# Metabolites in Ruegeria pomeroyi DSS-3 cells given glucose, homarine, or both

Ruegeria pomeroyi DSS-3, a marine roseobacter, was grown in glucose minimal medium and then amended with glucose, homarine (N-methylpicolinic acid), or a mix of the two. Cells were collected on filters two hours later for a targeted panel of amino acids, nucleobases and related compounds. Homarine is a common phytoplankton metabolite, and bacteria break it down through the hom operon into N-methylglutamic acid and then glutamic acid, which feeds central metabolism. The glucose amendment included added ammonium, while the homarine-only amendment did not.

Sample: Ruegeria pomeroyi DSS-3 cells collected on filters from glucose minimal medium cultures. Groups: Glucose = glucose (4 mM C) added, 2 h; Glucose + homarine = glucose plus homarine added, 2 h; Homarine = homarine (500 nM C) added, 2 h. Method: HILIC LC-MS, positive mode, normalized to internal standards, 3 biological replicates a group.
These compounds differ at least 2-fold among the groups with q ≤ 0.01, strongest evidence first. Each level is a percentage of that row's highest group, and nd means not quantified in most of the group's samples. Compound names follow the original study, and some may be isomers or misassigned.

| Name | Glucose | Glucose + homarine | Homarine |
| --- | --- | --- | --- |
| N-Methylglutamine | <1 | <1 | 100 |
| N-Methylglutamic acid | <1 | 3 | 100 |
| Lysine | 100 | 62 | 9 |
| Arginine | 100 | 60 | 13 |
| Proline | 59 | 100 | 24 |
| Cytosine | 76 | 100 | 38 |
| Glutamic acid | 100 | 85 | 46 |

N-methylglutamine and N-methylglutamic acid are found almost only in cells given homarine alone, which fits N-methylglutamic acid's role as a product of homarine breakdown. Both are barely detected when glucose was supplied together with homarine. Lysine and arginine are lowest in the homarine-only cultures, and since those cultures received no added ammonium, this may reflect nitrogen supply as well as homarine itself.